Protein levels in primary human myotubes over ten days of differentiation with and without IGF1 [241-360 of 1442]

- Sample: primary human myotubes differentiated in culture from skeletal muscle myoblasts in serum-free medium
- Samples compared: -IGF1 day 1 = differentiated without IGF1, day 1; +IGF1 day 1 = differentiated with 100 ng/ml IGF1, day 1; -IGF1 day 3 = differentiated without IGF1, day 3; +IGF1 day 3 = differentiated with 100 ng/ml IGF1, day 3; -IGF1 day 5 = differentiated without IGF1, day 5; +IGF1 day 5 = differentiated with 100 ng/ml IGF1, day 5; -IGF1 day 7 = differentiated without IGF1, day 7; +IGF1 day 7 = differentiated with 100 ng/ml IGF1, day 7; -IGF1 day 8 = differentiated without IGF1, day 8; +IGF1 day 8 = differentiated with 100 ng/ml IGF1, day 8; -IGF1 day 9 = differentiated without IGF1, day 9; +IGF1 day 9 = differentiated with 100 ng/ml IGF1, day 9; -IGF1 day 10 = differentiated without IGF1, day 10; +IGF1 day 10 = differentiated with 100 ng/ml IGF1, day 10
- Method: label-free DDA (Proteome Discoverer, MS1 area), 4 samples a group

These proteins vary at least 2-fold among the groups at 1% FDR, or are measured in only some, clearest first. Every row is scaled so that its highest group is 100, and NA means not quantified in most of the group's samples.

| gene | accession | name | -IGF1 day 1 | +IGF1 day 1 | -IGF1 day 3 | +IGF1 day 3 | -IGF1 day 5 | +IGF1 day 5 | -IGF1 day 7 | +IGF1 day 7 | -IGF1 day 8 | +IGF1 day 8 | -IGF1 day 9 | +IGF1 day 9 | -IGF1 day 10 | +IGF1 day 10 |
| --- | --- | --- | --- | --- | --- | --- | --- | --- | --- | --- | --- | --- | --- | --- | --- | --- |
| TACC2 | O95359 | Transforming acidic coiled-coil-containing protein 2 | 18 | 28 | 35 | 48 | 55 | 67 | 77 | 100 | 81 | 89 | 69 | 82 | 72 | 75 |
| DNAJC9 | Q8WXX5 | DnaJ homolog subfamily C member 9 | 100 | 80 | 76 | 52 | 51 | 45 | 47 | 39 | 42 | 39 | 32 | 36 | 38 | 36 |
| CCN1 | O00622 | CCN family member 1 | 100 | 73 | 88 | 39 | 68 | 21 | 63 | 16 | 51 | 19 | 95 | 22 | 87 | 37 |
| SIAE | Q9HAT2 | Sialate O-acetylesterase | 24 | 22 | 31 | 41 | 46 | 69 | 62 | 94 | 72 | 100 | 52 | 97 | 61 | 90 |
| SRPK3 | Q9UPE1 | SRSF protein kinase 3 | 25 | 30 | 44 | 100 | 78 | 94 | 88 | 86 | 66 | 83 | 56 | 63 | 39 | 66 |
| FRG1 | Q14331 | Protein FRG1 | 9 | 8 | 30 | 60 | 64 | 86 | 88 | 100 | 87 | 93 | 69 | 86 | 60 | 86 |
| HMGN1 | P05114 | Non-histone chromosomal protein HMG-14 | 100 | 90 | 93 | 67 | 74 | 45 | 56 | 36 | 52 | 32 | 55 | 36 | 58 | 38 |
| NAV2 | Q8IVL1 | Neuron navigator 2 | 100 | 93 | 94 | 59 | 69 | 37 | 50 | 24 | 47 | 24 | 60 | 25 | 67 | 36 |
| CERS2 | Q96G23 | Ceramide synthase 2 | 92 | 100 | 65 | 62 | 45 | 38 | 34 | 32 | 27 | 24 | 39 | 28 | 34 | 31 |
| GPNMB | Q14956 | Transmembrane glycoprotein NMB | 24 | 12 | 59 | 33 | 84 | 51 | 63 | 66 | 60 | 82 | 77 | 82 | 89 | 100 |
| HADHB | P55084 | Trifunctional enzyme subunit beta, mitochondrial | 40 | 38 | 52 | 55 | 66 | 74 | 76 | 92 | 82 | 97 | 78 | 99 | 79 | 100 |
| ITGB3 | P05106 | Integrin beta-3 | 100 | 83 | 78 | 52 | 57 | 37 | 45 | 32 | 41 | 29 | 50 | 30 | 55 | 31 |
| ACLY | P53396 | ATP-citrate synthase | 34 | 34 | 30 | 52 | 43 | 80 | 60 | 93 | 70 | 100 | 57 | 93 | 57 | 83 |
| RANBP10 | Q6VN20 | Ran-binding protein 10 | 73 | 65 | 81 | 54 | 85 | 41 | 77 | 32 | 84 | 33 | 93 | 32 | 100 | 36 |
| EPHA2 | P29317 | Ephrin type-A receptor 2 | 100 | 91 | 63 | 45 | 42 | 31 | 36 | 22 | 36 | 25 | 30 | 30 | 33 | 27 |
| H1-5 | P16401 | Histone H1.5 | 93 | 85 | 100 | 69 | 91 | 54 | 72 | 24 | 70 | 25 | 71 | 25 | 88 | 26 |
| BSG | P35613 | Basigin | 100 | 91 | 81 | 64 | 62 | 47 | 53 | 40 | 55 | 40 | 53 | 39 | 52 | 39 |
| KIAA1217 | Q5T5P2 | Sickle tail protein homolog | 32 | 33 | 45 | 59 | 60 | 73 | 77 | 89 | 78 | 100 | 64 | 95 | 62 | 99 |
| POGZ | Q7Z3K3 | Pogo transposable element with ZNF domain | 61 | 65 | 100 | 45 | 81 | 30 | 66 | 18 | 66 | 23 | 73 | 18 | 76 | 26 |
| SNX9 | Q9Y5X1 | Sorting nexin-9 | 75 | 60 | 100 | 46 | 91 | 34 | 67 | 27 | 68 | 31 | 80 | 30 | 88 | 39 |
| ANXA10 | Q9UJ72 | Annexin A10 | 100 | 89 | 57 | 30 | 35 | 12 | 17 | 8 | 11 | 11 | 24 | 6 | 18 | 6 |
| ANKS1A | Q92625 | Ankyrin repeat and SAM domain-containing protein 1A | 28 | 30 | 46 | 87 | 69 | 93 | 97 | 96 | 100 | 92 | 100 | 88 | 83 | 79 |
| WDR47 | O94967 | WD repeat-containing protein 47 | 13 | 15 | 21 | 15 | 44 | 48 | 82 | 86 | 85 | 100 | 91 | 99 | 93 | 92 |
| IDH2 | P48735 | Isocitrate dehydrogenase [NADP], mitochondrial | 38 | 36 | 43 | 44 | 54 | 65 | 69 | 89 | 73 | 97 | 70 | 100 | 63 | 98 |
| UBXN7 | O94888 | UBX domain-containing protein 7 | 100 | 85 | 95 | 56 | 68 | 38 | 52 | 27 | 35 | 26 | 52 | 26 | 50 | 31 |
| PAPSS2 | O95340 | Bifunctional 3'-phosphoadenosine 5'-phosphosulfate synthase 2 | 100 | 94 | 61 | 51 | 38 | 36 | 25 | 40 | 22 | 34 | 33 | 41 | 36 | 43 |
| FBXO30 | Q8TB52 | F-box only protein 30 | 20 | 27 | 24 | 59 | 53 | 89 | 74 | 100 | 69 | 90 | 62 | 96 | 45 | 69 |
| DOCK11 | Q5JSL3 | Dedicator of cytokinesis protein 11 | 30 | 29 | 32 | 48 | 44 | 75 | 54 | 93 | 66 | 100 | 54 | 94 | 47 | 85 |
| TRAFD1 | O14545 | TRAF-type zinc finger domain-containing protein 1 | 20 | 23 | 17 | 40 | 30 | 81 | 43 | 91 | 32 | 100 | 39 | 85 | 35 | 75 |
| ITGA3 | P26006 | Integrin alpha-3 | 100 | 90 | 86 | 68 | 63 | 50 | 49 | 39 | 48 | 40 | 48 | 37 | 51 | 37 |
| LAMA5 | O15230 | Laminin subunit alpha-5 | 13 | 18 | 23 | 61 | 33 | 96 | 36 | 100 | 43 | 91 | 36 | 90 | 30 | 86 |
| FCGRT | P55899 | IgG receptor FcRn large subunit p51 | 93 | 100 | 77 | 46 | 59 | 30 | 34 | 24 | 42 | 24 | 42 | 27 | 57 | 29 |
| PTGFRN | Q9P2B2 | Prostaglandin F2 receptor negative regulator | 77 | 67 | 97 | 49 | 85 | 30 | 69 | 31 | 73 | 38 | 80 | 36 | 100 | 43 |
| DYSF | O75923 | Dysferlin | 27 | 25 | 45 | 55 | 63 | 76 | 89 | 91 | 95 | 97 | 85 | 92 | 75 | 100 |
| KCTD10 | Q9H3F6 | BTB/POZ domain-containing adapter for CUL3-mediated RhoA degradation protein 3 | 91 | 100 | 9 | 78 | 70 | 64 | 59 | 58 | 8 | 68 | 53 | 10 | 10 | 10 |
| CLCN7 | P51798 | H(+)/Cl(-) exchange transporter 7 | 23 | 27 | 28 | 51 | 52 | 74 | 48 | 97 | 47 | 100 | 49 | 97 | 47 | 93 |
| ECH1 | Q13011 | Delta(3,5)-Delta(2,4)-dienoyl-CoA isomerase, mitochondrial | 41 | 41 | 56 | 56 | 76 | 73 | 92 | 88 | 100 | 91 | 97 | 92 | 99 | 92 |
| CYGB | Q8WWM9 | Cytoglobin | 89 | 74 | 100 | 80 | 96 | 58 | 68 | 42 | 57 | 25 | 70 | 22 | 85 | 24 |
| EFEMP2 | O95967 | EGF-containing fibulin-like extracellular matrix protein 2 | 96 | 61 | 59 | 20 | 46 | 13 | 41 | 13 | 53 | 17 | 73 | 21 | 100 | 25 |
| DNAJC10 | Q8IXB1 | DnaJ homolog subfamily C member 10 | 100 | 93 | 84 | 61 | 63 | 42 | 53 | 35 | 48 | 34 | 51 | 34 | 52 | 37 |
| ENPP1 | P22413 | Ectonucleotide pyrophosphatase/phosphodiesterase family member 1 | 100 | 90 | 81 | 43 | 34 | 18 | 21 | 11 | 21 | 13 | 22 | 13 | 21 | 18 |
| CRYZL1 | O95825 | Quinone oxidoreductase-like protein 1 | 35 | 42 | 15 | 34 | 13 | 49 | 17 | 100 | 25 | 88 | 15 | 90 | 22 | 94 |
| SGCB | Q16585 | Beta-sarcoglycan | 33 | 25 | 35 | 37 | 60 | 69 | 71 | 88 | 82 | 90 | 88 | 100 | 77 | 84 |
| BAG5 | Q9UL15 | BAG family molecular chaperone regulator 5 | 17 | 17 | 18 | 33 | 43 | 64 | 58 | 85 | 64 | 100 | 54 | 96 | 43 | 80 |
| ITGA6 | P23229 | Integrin alpha-6 | 31 | 31 | 33 | 55 | 69 | 68 | 71 | 61 | 91 | 62 | 98 | 68 | 100 | 67 |
| KLC1 | Q07866 | Kinesin light chain 1 | 36 | 41 | 39 | 60 | 54 | 85 | 82 | 98 | 100 | 99 | 78 | 88 | 83 | 92 |
| PPL | O60437 | Periplakin | 20 | 8 | 58 | 14 | 81 | 17 | 57 | 9 | 64 | 10 | 69 | 11 | 100 | 9 |
| SMU1 | Q2TAY7 | WD40 repeat-containing protein SMU1 | 30 | 34 | 39 | 54 | 53 | 72 | 71 | 91 | 78 | 100 | 67 | 93 | 58 | 94 |
| PPME1 | Q9Y570 | Protein phosphatase methylesterase 1 | 34 | 33 | 38 | 70 | 59 | 96 | 80 | 100 | 88 | 99 | 74 | 83 | 68 | 82 |
| RABGGTA | Q92696 | Geranylgeranyl transferase type-2 subunit alpha | 34 | 30 | 33 | 37 | 46 | 61 | 72 | 96 | 72 | 100 | 68 | 93 | 58 | 93 |
| CA3 | P07451 | Carbonic anhydrase 3 | 9 | 2 | 5 | 14 | 5 | 18 | 14 | 59 | 12 | 89 | 11 | 89 | 12 | 100 |
| LMOD3 | Q0VAK6 | Leiomodin-3 | 20 | 21 | 33 | 45 | 35 | 75 | 49 | 88 | 40 | 100 | 32 | 93 | 27 | 86 |
| IFI16 | Q16666 | Gamma-interferon-inducible protein 16 | 89 | 78 | 100 | 67 | 83 | 49 | 57 | 38 | 54 | 39 | 60 | 36 | 65 | 41 |
| PPAT | Q06203 | Amidophosphoribosyltransferase | 69 | 100 | 79 | 91 | 71 | 74 | 35 | 24 | 30 | 17 | 36 | 18 | 28 | 26 |
| PYCARD | Q9ULZ3 | Apoptosis-associated speck-like protein containing a CARD | 100 | 89 | 83 | 69 | 59 | 45 | 45 | 30 | 35 | 29 | 45 | 35 | 41 | 32 |
| PFKM | P08237 | ATP-dependent 6-phosphofructokinase, muscle type | 34 | 38 | 37 | 50 | 43 | 67 | 45 | 87 | 47 | 100 | 45 | 98 | 43 | 98 |
| PLPP3 | O14495 | Phospholipid phosphatase 3 | 98 | 100 | 91 | 49 | 76 | 24 | 54 | 18 | 67 | 24 | 91 | 29 | 97 | 34 |
| TWF1 | Q12792 | Twinfilin-1 | 96 | 100 | 76 | 68 | 53 | 45 | 39 | 39 | 34 | 36 | 39 | 39 | 42 | 42 |
| SIPA1L1 | O43166 | Signal-induced proliferation-associated 1-like protein 1 | 100 | 93 | 35 | 33 | 21 | 18 | 21 | 16 | 25 | 25 | 30 | 27 | 22 | 25 |
| FXR1 | P51114 | RNA-binding protein FXR1 | 33 | 36 | 38 | 60 | 56 | 83 | 75 | 92 | 78 | 100 | 60 | 90 | 56 | 80 |
| PCNA | P12004 | Proliferating cell nuclear antigen | 99 | 100 | 77 | 71 | 54 | 54 | 40 | 46 | 42 | 42 | 44 | 44 | 48 | 45 |
| KIF5B | P33176 | Kinesin-1 heavy chain | 44 | 46 | 49 | 70 | 67 | 89 | 90 | 99 | 99 | 100 | 88 | 93 | 88 | 90 |
| HSD17B10 | Q99714 | 3-hydroxyacyl-CoA dehydrogenase type-2 | 35 | 37 | 50 | 56 | 56 | 83 | 65 | 88 | 70 | 99 | 64 | 100 | 60 | 100 |
| NECAP2 | Q9NVZ3 | Adaptin ear-binding coat-associated protein 2 | 100 | 92 | 79 | 42 | 56 | 30 | 40 | 32 | 27 | 21 | 38 | 23 | 42 | 35 |
| TNFRSF10B | O14763 | Tumor necrosis factor receptor superfamily member 10B | 97 | 100 | 77 | 66 | 61 | 32 | 22 | 23 | 16 | 20 | 33 | 25 | 26 | 24 |
| CD47 | Q08722 | Leukocyte surface antigen CD47 | 34 | 39 | 49 | 85 | 66 | 90 | 85 | 100 | 76 | 98 | 68 | 92 | 57 | 92 |
| TAGLN2 | P37802 | Transgelin-2 | 100 | 94 | 91 | 61 | 63 | 46 | 54 | 36 | 53 | 36 | 54 | 39 | 53 | 37 |
| STAG2 | Q8N3U4 | Cohesin subunit SA-2 | 100 | 83 | 67 | 35 | 59 | 22 | 40 | 8 | 42 | 18 | 26 | 25 | 49 | 16 |
| TTN | Q8WZ42 | Titin | 34 | 33 | 36 | 50 | 53 | 76 | 62 | 91 | 69 | 97 | 62 | 100 | 59 | 81 |
| NCEH1 | Q6PIU2 | Neutral cholesterol ester hydrolase 1 | 100 | 88 | 76 | 63 | 59 | 47 | 49 | 44 | 38 | 38 | 44 | 37 | 40 | 36 |
| DSTN | P60981 | Destrin | 33 | 39 | 32 | 42 | 43 | 74 | 63 | 88 | 60 | 83 | 71 | 100 | 49 | 76 |
| NOL3 | O60936 | Nucleolar protein 3 | 32 | 39 | 28 | 40 | 37 | 64 | 56 | 82 | 55 | 90 | 68 | 100 | 58 | 94 |
| CD36 | P16671 | Platelet glycoprotein 4 | 31 | 26 | 40 | 47 | 42 | 69 | 65 | 89 | 86 | 100 | 83 | 94 | 80 | 89 |
| FEN1 | P39748 | Flap endonuclease 1 | 100 | 83 | 97 | 63 | 51 | 50 | 34 | 38 | 26 | 32 | 32 | 37 | 26 | 31 |
| CRNKL1 | Q9BZJ0 | Crooked neck-like protein 1 | 85 | 80 | 100 | 67 | 71 | 41 | 59 | 33 | 63 | 31 | 68 | 31 | 72 | 31 |
| GSN | P06396 | Gelsolin | 42 | 39 | 47 | 45 | 54 | 63 | 78 | 88 | 88 | 93 | 78 | 92 | 81 | 100 |
| DHX29 | Q7Z478 | ATP-dependent RNA helicase DHX29 | 25 | 33 | 31 | 48 | 34 | 72 | 53 | 98 | 56 | 100 | 45 | 98 | 46 | 92 |
| UBE2F | Q969M7 | NEDD8-conjugating enzyme UBE2F | 70 | 68 | 100 | 53 | 88 | 42 | 61 | 25 | 54 | 26 | 68 | 26 | 69 | 27 |
| BST1 | Q10588 | ADP-ribosyl cyclase/cyclic ADP-ribose hydrolase 2 | 66 | 51 | 98 | 42 | 84 | 24 | 63 | 24 | 70 | 20 | 80 | 30 | 100 | 28 |
| TBC1D17 | Q9HA65 | TBC1 domain family member 17 | 17 | 18 | 13 | 32 | 41 | 68 | 61 | 78 | 67 | 88 | 70 | 100 | 59 | 77 |
| L1CAM | P32004 | Neural cell adhesion molecule L1 | 100 | 82 | 69 | 63 | 69 | 47 | 75 | 31 | 76 | 25 | 73 | 24 | 79 | 23 |
| GPD1L | Q8N335 | Glycerol-3-phosphate dehydrogenase 1-like protein | 31 | 35 | 40 | 53 | 52 | 65 | 67 | 92 | 70 | 100 | 66 | 95 | 63 | 89 |
| CPSF3 | Q9UKF6 | Cleavage and polyadenylation specificity factor subunit 3 | 32 | 32 | 51 | 58 | 67 | 76 | 83 | 93 | 88 | 100 | 71 | 99 | 77 | 90 |
| PACS2 | Q86VP3 | Phosphofurin acidic cluster sorting protein 2 | 31 | 31 | 56 | 81 | 87 | 94 | 88 | 99 | 100 | 89 | 84 | 88 | 97 | 97 |
| EZR | P15311 | Ezrin | 100 | 96 | 84 | 74 | 67 | 51 | 58 | 46 | 53 | 42 | 50 | 42 | 48 | 40 |
| MOXD1 | Q6UVY6 | DBH-like monooxygenase protein 1 | 94 | 79 | 100 | 49 | 70 | 28 | 59 | 22 | 55 | 22 | 66 | 25 | 76 | 24 |
| INA | Q16352 | Alpha-internexin | 28 | 30 | 47 | 52 | 53 | 76 | 70 | 89 | 76 | 100 | 60 | 91 | 62 | 79 |
| YWHAG | P61981 | 14-3-3 protein gamma | 41 | 40 | 44 | 53 | 55 | 71 | 72 | 87 | 76 | 95 | 71 | 94 | 70 | 100 |
| KRT8 | P05787 | Keratin, type II cytoskeletal 8 | 26 | 28 | 65 | 51 | 100 | 66 | 99 | 57 | 84 | 60 | 79 | 52 | 82 | 54 |
| H2BC18 | Q5QNW6 | Histone H2B type 2-F | 93 | 80 | 100 | 66 | 96 | 53 | 79 | 42 | 82 | 45 | 85 | 46 | 89 | 48 |
| JUN | P05412 | Transcription factor Jun | 100 | 87 | 78 | 56 | 55 | 30 | 32 | 28 | 36 | 25 | 28 | 22 | 56 | 31 |
| CLCN5 | P51795 | H(+)/Cl(-) exchange transporter 5 | 26 | 44 | 42 | 78 | 53 | 97 | 57 | 100 | 45 | 87 | 46 | 88 | 43 | 74 |
| L2HGDH | Q9H9P8 | L-2-hydroxyglutarate dehydrogenase, mitochondrial | 17 | 14 | 23 | 25 | 30 | 27 | 37 | 53 | 65 | 100 | 71 | 97 | 16 | 82 |
| SLC25A4 | P12235 | ADP/ATP translocase 1 | 34 | 30 | 39 | 47 | 54 | 66 | 67 | 90 | 73 | 93 | 67 | 97 | 65 | 100 |
| SMC4 | Q9NTJ3 | Structural maintenance of chromosomes protein 4 | 85 | 100 | 44 | 49 | 30 | 41 | 22 | 31 | 29 | 28 | 16 | 32 | 23 | 35 |
| GPX4 | P36969 | Phospholipid hydroperoxide glutathione peroxidase GPX4 | 100 | 90 | 97 | 57 | 67 | 37 | 51 | 30 | 49 | 29 | 47 | 35 | 48 | 29 |
| ANKRD2 | Q9GZV1 | Ankyrin repeat domain-containing protein 2 | 16 | 11 | 17 | 21 | 44 | 51 | 95 | 48 | 100 | 36 | 95 | 24 | 63 | 24 |
| GLRX | P35754 | Glutaredoxin-1 | 20 | 21 | 21 | 23 | 25 | 53 | 41 | 82 | 66 | 100 | 55 | 76 | 31 | 72 |
| JSRP1 | Q96MG2 | Junctional sarcoplasmic reticulum protein 1 | 35 | 39 | 45 | 53 | 59 | 79 | 78 | 91 | 82 | 100 | 68 | 91 | 65 | 87 |
| IREB2 | P48200 | Iron-responsive element-binding protein 2 | 33 | 35 | 34 | 37 | 41 | 57 | 65 | 86 | 74 | 100 | 71 | 97 | 64 | 96 |
| CTSC | P53634 | Dipeptidyl peptidase 1 | 99 | 81 | 100 | 51 | 77 | 44 | 59 | 41 | 51 | 38 | 59 | 35 | 55 | 34 |
| NEU1 | Q99519 | Sialidase-1 | 49 | 50 | 98 | 100 | 93 | 78 | 41 | 54 | 30 | 45 | 37 | 51 | 42 | 38 |
| HMGB3 | O15347 | High mobility group protein B3 | 100 | 80 | 77 | 64 | 61 | 48 | 54 | 41 | 48 | 38 | 47 | 38 | 41 | 36 |
| ATP2A2 | P16615 | Sarcoplasmic/endoplasmic reticulum calcium ATPase 2 | 40 | 39 | 43 | 66 | 48 | 78 | 67 | 84 | 62 | 100 | 52 | 87 | 48 | 85 |
| HCCS | P53701 | Holocytochrome c-type synthase | 86 | 75 | 100 | 30 | 63 | 23 | 56 | 44 | 76 | 31 | 76 | 27 | 86 | 11 |
| DOK3 | Q7L591 | Docking protein 3 | 15 | 29 | 41 | 55 | 51 | 87 | 62 | 100 | 49 | 82 | 57 | 73 | 48 | 61 |
| SMURF2 | Q9HAU4 | E3 ubiquitin-protein ligase SMURF2 | 42 | 36 | 45 | 43 | 53 | 65 | 66 | 84 | 73 | 100 | 69 | 97 | 62 | 97 |
| IPO4 | Q8TEX9 | Importin-4 | 13 | 14 | 12 | 30 | 31 | 57 | 27 | 55 | 33 | 51 | 77 | 100 | 22 | 28 |
| SQSTM1 | Q13501 | Sequestosome-1 | 69 | 82 | 69 | 76 | 69 | 100 | 48 | 93 | 36 | 84 | 51 | 86 | 57 | 78 |
| PTMA | P06454 | Prothymosin alpha | 86 | 100 | 64 | 60 | 62 | 36 | 43 | 30 | 37 | 28 | 41 | 28 | 43 | 29 |
| CACNA2D1 | P54289 | Voltage-dependent calcium channel subunit alpha-2/delta-1 | 37 | 28 | 44 | 46 | 53 | 75 | 71 | 100 | 72 | 96 | 71 | 92 | 82 | 94 |
| EXOSC7 | Q15024 | Exosome complex component RRP42 | 100 | 87 | 68 | 60 | 87 | 65 | 62 | 42 | 74 | 55 | 58 | 27 | 69 | 33 |
| TEX2 | Q8IWB9 | Testis-expressed protein 2 | 40 | 38 | 47 | 52 | 62 | 77 | 79 | 93 | 80 | 100 | 80 | 100 | 78 | 95 |
| OGA | O60502 | Protein O-GlcNAcase | 39 | 38 | 39 | 41 | 47 | 68 | 64 | 98 | 70 | 94 | 74 | 100 | 62 | 93 |
| ERP44 | Q9BS26 | Endoplasmic reticulum resident protein 44 | 28 | 30 | 52 | 50 | 72 | 53 | 88 | 49 | 83 | 53 | 100 | 48 | 89 | 48 |
| RAD21 | O60216 | Double-strand-break repair protein rad21 homolog | 84 | 81 | 100 | 73 | 90 | 42 | 69 | 35 | 65 | 36 | 69 | 31 | 74 | 31 |
| RIOK3 | O14730 | Serine/threonine-protein kinase RIO3 | 35 | 40 | 45 | 70 | 73 | 100 | 92 | 92 | 94 | 97 | 96 | 91 | 94 | 95 |
| TMEM214 | Q6NUQ4 | Transmembrane protein 214 | 85 | 94 | 67 | 100 | 60 | 70 | 44 | 57 | 35 | 52 | 45 | 54 | 48 | 53 |
| GOT1 | P17174 | Aspartate aminotransferase, cytoplasmic | 41 | 38 | 43 | 39 | 45 | 55 | 51 | 79 | 52 | 88 | 56 | 93 | 57 | 100 |
| RASSF4 | Q9H2L5 | Ras association domain-containing protein 4 | 28 | 40 | 46 | 95 | 69 | 100 | 85 | 89 | 72 | 70 | 48 | 60 | 41 | 50 |